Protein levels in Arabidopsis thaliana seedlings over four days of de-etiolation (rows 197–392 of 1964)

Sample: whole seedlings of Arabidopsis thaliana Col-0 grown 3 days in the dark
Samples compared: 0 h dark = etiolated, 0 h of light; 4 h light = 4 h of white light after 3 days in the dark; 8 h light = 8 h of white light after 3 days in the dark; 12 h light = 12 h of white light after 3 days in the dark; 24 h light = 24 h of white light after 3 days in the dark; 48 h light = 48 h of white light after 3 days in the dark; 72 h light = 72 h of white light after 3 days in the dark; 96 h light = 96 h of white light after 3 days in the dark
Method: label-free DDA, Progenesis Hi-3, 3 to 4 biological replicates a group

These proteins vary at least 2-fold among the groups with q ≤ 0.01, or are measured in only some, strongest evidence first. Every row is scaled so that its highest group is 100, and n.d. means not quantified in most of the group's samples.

Symbol	Name	0 h dark	4 h light	8 h light	12 h light	24 h light	48 h light	72 h light	96 h light
At1g58025	DNA-binding bromodomain-containing protein	6	10	9	8	47	80	100	70
At2g25770	Polyketide cyclase/dehydrase and lipid transport superfamily protein	100	78	78	75	53	22	9	7
rps5	Small ribosomal subunit protein uS5c	21	27	31	33	67	94	98	100
At3g59780	Rhodanese/Cell cycle control phosphatase superfamily protein	16	15	17	21	36	68	89	100
ACR11	ACT domain-containing protein ACR11	17	20	25	26	52	73	100	96
AOR	NADPH-dependent alkenal/one oxidoreductase, chloroplastic	16	17	25	23	58	88	95	100
PGRL1A	PGR5-like protein 1A, chloroplastic	12	11	16	13	28	60	79	100
RPL4	Large ribosomal subunit protein uL4c	11	15	24	28	49	78	87	100
RPL3A	Large ribosomal subunit protein uL3c	16	22	25	30	64	100	96	87
AIG2LA	AIG2-like protein A	100	77	41	61	29	4	3	9
MTACP1	Acyl carrier protein 1, mitochondrial	52	50	100	41	5	8	3	1
TL20.3	Thylakoid lumenal protein TL20.3, chloroplastic	19	14	20	21	46	85	99	100
At1g14950	(thale cress) hypothetical protein	100	83	89	96	52	32	20	15
CTPA1	Carboxyl-terminal-processing peptidase 1, chloroplastic	7	6	9	19	44	91	100	96
RPE	Ribulose-5-phosphate-3-epimerase, chloroplastic	12	12	19	20	55	83	100	98
MLP328	MLP-like protein 328	4	8	5	7	8	14	49	100
ABCB19	ABC transporter B family member 19	98	100	64	62	35	18	14	16
STR4	Rhodanese-like domain-containing protein 4, chloroplastic	20	19	22	24	45	69	89	100
rps4	Small ribosomal subunit protein uS4c	8	14	15	14	41	59	80	100
At3g48460	GDSL esterase/lipase At3g48460	100	82	81	67	42	23	16	15
At3g04650	AT3g04650/F7O18_13	8	13	15	20	70	87	100	82
PELPK1	Protein PELPK1	14	12	14	17	81	77	100	93
HCF244	Protein HIGH CHLOROPHYLL FLUORESCENCE PHENOTYPE 244, chloroplastic	14	15	22	17	41	63	86	100
GBSS1	Granule-bound starch synthase 1, chloroplastic/amyloplastic	3	4	7	5	5	22	55	100
GLO2	Glycolate oxidase 2	18	23	23	29	49	73	98	100
At1g29660	GDSL esterase/lipase At1g29660	14	15	20	20	39	64	81	100
AT5G03880.1		12	12	16	18	28	55	91	100
PDIL5-4	Protein disulfide-isomerase 5-4	89	100	57	45	32	13	3	2
At5g52970	Thylakoid lumenal 15.0 kDa protein 2, chloroplastic	13	17	23	25	50	71	97	100
At4g18810	NAD(P)-binding Rossmann-fold superfamily protein	15	17	23	20	57	91	99	100
CHLD	Magnesium-chelatase subunit ChlD, chloroplastic	14	17	19	19	51	83	87	100
UGT79B2/UGT79B4/UGT79B3	UDP-glycosyltransferase 79B2	3	3	11	13	22	42	62	100
MPH1	Protein MAINTENANCE OF PSII UNDER HIGH LIGHT 1	14	15	18	21	45	84	90	100
TGG1/TGG2	Myrosinase 1	17	22	28	24	37	61	85	100
At5g45170	Haloacid dehalogenase-like hydrolase (HAD) superfamily protein	18	19	16	23	43	60	97	100
EMB2247	Valine--tRNA ligase, chloroplastic/mitochondrial 2	6	8	9	14	41	63	71	100
GDPDL1	Glycerophosphodiester phosphodiesterase GDPDL1	8	7	8	7	15	54	100	98
PAP8	Probable plastid-lipid-associated protein 8, chloroplastic	15	21	22	22	51	63	87	100
ycf4	Photosystem I assembly protein Ycf4	4	8	9	9	41	79	83	100
OBAP1A	Oil body-associated protein 1A	100	76	90	74	52	41	22	16
PER22	Peroxidase 22	14	15	17	22	41	100	85	85
rpl22	Large ribosomal subunit protein uL22c	11	18	21	22	58	64	100	95
rpl2-A	Large ribosomal subunit protein uL2cz/uL2cy	10	21	19	22	60	93	100	97
At5g13260	Coiled-coil domain-containing protein SCD2	100	70	47	39	23	11	14	15
rpl14	Large ribosomal subunit protein uL14c	16	20	27	30	61	80	100	91
RPI3	Probable ribose-5-phosphate isomerase 3, chloroplastic	18	19	27	25	59	100	99	85
CCS1	Cytochrome c biogenesis protein CCS1, chloroplastic	10	10	13	12	41	69	87	100
At4g10000	Thioredoxin family protein	12	13	16	18	44	69	83	100
RPL17	Large ribosomal subunit protein bL17c	11	10	14	17	32	58	89	100
ndhO	NAD(P)H-quinone oxidoreductase subunit O, chloroplastic	14	23	23	19	49	83	100	97
GWD1/GWD2	Alpha-glucan water dikinase 1, chloroplastic	16	25	23	24	37	71	89	100
CHLI1	Magnesium-chelatase subunit ChlI-1, chloroplastic	14	22	19	25	41	58	82	100
MET1	Protein MET1, chloroplastic	13	15	20	16	44	68	81	100
CML43	Probable calcium-binding protein CML43	100	82	88	73	47	28	20	15
APR2	5'-adenylylsulfate reductase 2, chloroplastic	7	8	16	19	43	84	94	100
At1g77330	1-aminocyclopropane-1-carboxylate oxidase 5	100	66	58	51	24	17	17	16
CHI3	Probable chalcone--flavanone isomerase 3	10	15	23	31	58	81	89	100
EMB2369	Leucine--tRNA ligase, chloroplastic/mitochondrial	14	19	24	20	49	74	100	88
REC2	Protein REDUCED CHLOROPLAST COVERAGE 2	19	26	31	36	59	71	88	100
ACA10	Calcium-transporting ATPase 10, plasma membrane-type	17	11	12	15	25	60	89	100
DEGP2	Protease Do-like 2, chloroplastic	19	25	30	36	64	83	99	100
IGMT4	Indole glucosinolate O-methyltransferase 4	16	14	21	31	40	81	90	100
At2g23110	At2g23110	100	74	76	61	37	23	15	12
At1g54500	At1g54500/F20D21_31	17	17	20	23	46	69	91	100
PPD4	PsbP domain-containing protein 4, chloroplastic	20	18	25	26	50	77	98	100
At3g01570	Oleosin 5	76	95	100	76	31	14	13	16
CHLP	Geranylgeranyl diphosphate reductase, chloroplastic	18	23	24	32	64	89	99	100
PLP3	Patatin-like protein 3	100	83	92	75	53	18	13	7
JAL11	Jacalin-related lectin 11	21	22	27	27	53	76	100	94
ASN2	Asparagine synthetase [glutamine-hydrolyzing] 2	16	17	14	22	35	57	70	100
At4g17560	Large ribosomal subunit protein bL19cz	14	16	18	19	49	76	95	100
HEMA1/HEMA3	Glutamyl-tRNA reductase 1, chloroplastic	10	30	41	41	86	94	100	100
ZHD5	Zinc-finger homeodomain protein 5	59	65	100	59	31	10	8	4
NIR1	Ferredoxin--nitrite reductase, chloroplastic	17	20	26	27	45	67	85	100
ACO4	1-aminocyclopropane-1-carboxylate oxidase 4	21	20	19	21	57	79	100	98
At1g62780	Dimethylallyl, adenosine tRNA methylthiotransferase	23	24	32	34	62	92	100	97
At2g26340	Expressed protein	10	15	15	20	41	39	95	100
At1g22660	Polynucleotide adenylyltransferase family protein	10	13	13	12	34	79	85	100
EXPB3	Expansin-B3	3	20	35	25	50	78	98	100
HSP17.7	17.7 kDa class II heat shock protein	100	62	68	65	32	18	11	6
FACT	Fatty alcohol:caffeoyl-CoA acyltransferase	9	7	12	16	27	43	90	100
GDCST	Aminomethyltransferase, mitochondrial	22	23	28	27	50	79	98	100
rps2	Small ribosomal subunit protein uS2c	10	13	14	19	51	77	91	100
HSP70-7	Heat shock 70 kDa protein 7, chloroplastic	19	22	30	32	55	77	95	100
At1g69526	S-adenosyl-L-methionine-dependent methyltransferases superfamily protein	100	80	75	50	36	15	4	1
At4g24130	(thale cress) hypothetical protein	6	17	33	42	79	78	100	69
SECA1	Protein translocase subunit SECA1, chloroplastic	11	14	17	16	47	97	89	100
SCP2	Sterol carrier protein 2	100	88	99	95	66	44	21	17
rps19	Small ribosomal subunit protein uS19c	9	16	22	19	32	62	92	100
AAE20/AAE12	Benzoate--CoA ligase, peroxisomal	68	100	54	88	52	31	7	3
At5g03370	acylphosphatase	9	12	15	11	18	33	97	100
CHL	Chloroplastic lipocalin	14	12	14	15	35	55	100	96
At3g15360	Thioredoxin M4, chloroplastic	17	17	21	25	50	84	100	93
At2g37660	Uncharacterized protein At2g37660, chloroplastic	18	22	28	28	49	70	99	100
HEME1	Uroporphyrinogen decarboxylase 1, chloroplastic	18	22	32	28	70	100	97	88
LHCA4	Chlorophyll a-b binding protein 4, chloroplastic	9	6	10	11	28	66	85	100
At4g11040	Probable protein phosphatase 2C 54	100	94	100	92	53	31	21	11
RPL10	Large ribosomal subunit protein uL10c	15	18	22	23	54	100	89	87
F6'H2/F6'H1	Feruloyl CoA ortho-hydroxylase 2	19	13	20	19	44	84	99	100
F3H	Naringenin,2-oxoglutarate 3-dioxygenase	8	22	55	68	95	100	94	88
GLDP2	Glycine dehydrogenase (decarboxylating) 2, mitochondrial	28	21	23	26	44	71	93	100
CRC	12S seed storage protein CRC	76	61	100	85	18	14	4	8
OEP162	Outer envelope pore protein 16-2, chloroplastic	92	100	90	66	76	38	19	10
rps15	Small ribosomal subunit protein uS15c	12	12	17	17	39	72	100	95
PUP18	Probable purine permease 18	93	100	47	39	32	4	3	6
LUT2	Lycopene epsilon cyclase, chloroplastic	6	9	16	8	33	48	88	100
FKBP16-4	Peptidyl-prolyl cis-trans isomerase FKBP16-4, chloroplastic	18	20	20	22	44	86	94	100
FHY1	Flavin mononucleotide hydrolase 1, chloroplatic	8	6	7	7	27	60	87	100
SHM1	Serine hydroxymethyltransferase 1, mitochondrial	18	17	17	20	39	73	94	100
SCPL50	Serine carboxypeptidase-like 50	94	100	90	91	74	49	2	1
IF3-2	Translation initiation factor IF3-2, chloroplastic	20	19	26	26	56	84	94	100
CP31A	31 kDa ribonucleoprotein, chloroplastic	18	26	33	38	76	98	94	100
At5g08650	Translation factor GUF1 homolog, chloroplastic	8	8	9	10	38	100	69	71
At3g09050	8-amino-7-oxononanoate synthase	11	11	15	20	37	39	100	86
MGL	Methionine gamma-lyase	100	78	55	45	41	13	11	15
At3g61490	Pectin lyase-like superfamily protein	100	69	85	66	42	24	14	16
At1g60000	AT1G60000 protein	16	15	19	23	52	80	95	100
FFC	Signal recognition particle subunit SRP54, chloroplastic	25	21	35	34	74	94	100	98
PMEI12	Pectinesterase inhibitor 12	100	91	81	84	52	41	17	16
CYP26-2	Peptidyl-prolyl cis-trans isomerase CYP26-2, chloroplastic	6	7	9	10	35	63	82	100
At1g54780	UPF0603 protein At1g54780, chloroplastic	18	20	24	22	44	72	84	100
RH7	DEAD-box ATP-dependent RNA helicase 7	2	2	15	6	19	49	100	98
AT4G08810.1		12	3	7	6	19	46	100	75
At3g07670	Rubisco methyltransferase family protein	12	20	22	21	65	90	94	100
OVA1	Methionine--tRNA ligase, chloroplastic/mitochondrial	13	15	13	13	63	87	100	58
CYP97A3	Protein LUTEIN DEFICIENT 5, chloroplastic	17	18	21	26	50	75	93	100
GSL-OH	Probable 2-oxoacid dependent dioxygenase	20	26	36	50	66	92	79	100
AT5G17170.1		10	13	15	19	36	66	95	100
At4g36700	Vicilin-like seed storage protein At4g36700	83	75	100	93	38	19	10	15
CYP38	Peptidyl-prolyl cis-trans isomerase CYP38, chloroplastic	13	16	16	16	38	72	100	97
At2g21820	At2g21820	100	81	75	73	48	31	21	18
RPL18	Large ribosomal subunit protein uL18c	21	21	32	33	51	79	100	96
PFP-BETA2	Pyrophosphate--fructose 6-phosphate 1-phosphotransferase subunit beta 2	15	19	17	23	33	45	66	100
KEA1	K(+) efflux antiporter 1, chloroplastic	22	22	23	25	38	67	82	100
At2g27680	At2g27680/F15K20.22	18	21	24	22	53	84	99	100
RPL9	Large ribosomal subunit protein bL9c	23	26	34	36	52	83	93	100
STN8	Serine/threonine-protein kinase STN8, chloroplastic	11	23	28	34	45	67	79	100
FKBP16-3	Peptidyl-prolyl cis-trans isomerase FKBP16-3, chloroplastic	23	22	26	31	60	90	94	100
CAO	Signal recognition particle 43 kDa protein, chloroplastic	23	24	31	34	56	75	88	100
CDS1	Phosphatidate cytidylyltransferase 1	100	86	91	95	50	41	7	9
At3g10970	Haloacid dehalogenase-like hydrolase (HAD) superfamily protein	28	2	2	5	5	10	100	93
SMP1	SEED MATURATION PROTEIN 1	100	71	41	56	29	13	12	11
LEA29	Late embryogenesis abundant protein 29	100	68	57	53	31	20	19	23
At1g50450	Saccharopine dehydrogenase NADP binding domain-containing protein	15	22	23	17	53	73	95	100
SBE2.2	1,4-alpha-glucan-branching enzyme 2-2, chloroplastic/amyloplastic	12	14	17	21	31	54	81	100
UGD4	UDP-glucose 6-dehydrogenase 4	100	79	70	65	42	31	26	24
XTH22	Xyloglucan endotransglucosylase/hydrolase protein 22	17	41	100	31	15	3	3	4
OVA4	Tryptophan--tRNA ligase, chloroplastic/mitochondrial	11	14	16	23	39	56	91	100
MRL1	Pentatricopeptide repeat-containing protein MRL1, chloroplastic	10	15	14	20	51	100	68	56
PDX11	Pyridoxal 5'-phosphate synthase subunit PDX1.1	24	29	39	39	68	98	100	97
UMK2	Probable UMP-CMP kinase 2	100	80	80	59	43	31	18	14
KIN14A	Kinesin-like protein KIN-14A	14	17	16	25	29	42	69	100
PEX22	Peroxisome biogenesis protein 22	83	90	100	93	67	51	34	11
HEMB1	Delta-aminolevulinic acid dehydratase 1, chloroplastic	21	28	37	36	72	94	100	99
At4g02290/CEL5/At2g44540/…	Endoglucanase 17	98	100	81	55	42	30	11	10
PAP12	Probable plastid-lipid-associated protein 12, chloroplastic	16	15	17	15	16	38	82	100
RPL29	Large ribosomal subunit protein uL29c	20	16	23	29	31	52	84	100
ECP63	Late embryogenesis abundant protein ECP63	100	86	84	80	45	16	18	17
At4g18970	GDSL esterase/lipase At4g18970	100	87	79	64	43	42	24	20
PRR1	Pinoresinol reductase 1	77	93	72	100	60	30	15	6
At4g27700	Rhodanese-like domain-containing protein 14, chloroplastic	12	22	19	35	35	57	90	100
CCD4	Probable carotenoid cleavage dioxygenase 4, chloroplastic	21	7	5	19	15	57	91	100
GSTL2	Glutathione S-transferase L2, chloroplastic	19	17	22	22	40	67	100	82
PU1	Pullulanase 1, chloroplastic	13	12	13	12	26	55	93	100
At5g09300/At1g21400	2-oxoisovalerate dehydrogenase subunit alpha 2, mitochondrial	100	80	51	28	56	17	3	5
ATP1	Probable pterin-4-alpha-carbinolamine dehydratase, chloroplastic	29	30	37	44	75	100	99	95
CHS	Chalcone synthase	10	16	53	55	100	70	75	52
SCPL8	Serine carboxypeptidase-like 8	17	21	23	29	57	100	98	93
THI1	Thiamine thiazole synthase, chloroplastic	16	13	15	18	32	81	100	99
MLP423	MLP-like protein 423	24	24	32	38	44	76	93	100
XTH17	Probable xyloglucan endotransglucosylase/hydrolase protein 17	100	86	63	57	45	36	13	16
INVE	Alkaline/neutral invertase E, chloroplastic	12	24	27	25	41	89	100	94
rpoC2	DNA-directed RNA polymerase subunit beta''	6	11	6	10	23	55	100	68
HSP70-6	Heat shock 70 kDa protein 6, chloroplastic	23	27	37	38	63	89	99	100
BDX	Protein BIIDXI	100	46	41	39	16	6	5	3
UGT84A1/UGT84A3	UDP-glycosyltransferase 84A1	24	43	75	100	89	24	20	10
GLO5	Glycolate oxidase 3	16	22	21	27	48	82	99	100
At1g23170	Uncharacterized protein	100	94	77	52	15	27	10	9
At3g24190	AT3g24190/MUJ8_17	11	15	22	24	57	93	88	100
AAO2	Indole-3-acetaldehyde oxidase	27	24	26	29	28	48	100	100
At2g10950	BSD domain-containing protein	80	79	82	100	54	42	64	1
At1g65230	Transmembrane protein, putative (DUF2358)	7	6	8	7	16	21	100	77
ABCF5/ABCF2	ABC transporter F family member 5	9	20	30	34	89	95	100	80
RABA3	Ras-related protein RABA3	89	100	95	78	51	27	9	15
VTE3	2-methyl-6-phytyl-1,4-hydroquinone methyltransferase, chloroplastic	20	19	22	22	46	70	89	100
TIM	Triosephosphate isomerase, chloroplastic	28	27	33	32	52	67	92	100
XBAT35	Putative E3 ubiquitin-protein ligase XBAT35	74	60	100	64	37	20	13	11
RAF1.2	Rubisco accumulation factor 1.2, chloroplastic	15	21	23	25	41	60	95	100
ABCG35	ABC transporter G family member 35	98	100	88	89	56	36	25	16
CML24	Calcium-binding protein CML24	94	100	81	87	68	25	16	16
PRXQ	Peroxiredoxin Q, chloroplastic	28	26	33	38	55	72	100	99
CRA1	12S seed storage protein CRA1	82	76	100	95	18	12	5	8
At5g44440	Berberine bridge enzyme-like 28	100	44	18	17	6	9	11	14
DHS2	Phospho-2-dehydro-3-deoxyheptonate aldolase 2, chloroplastic	26	29	29	37	52	77	100	98
NTRC	NADPH-dependent thioredoxin reductase 3	23	23	26	31	57	76	100	95
RTNLB8	Reticulon-like protein B8	100	76	100	82	53	31	10	13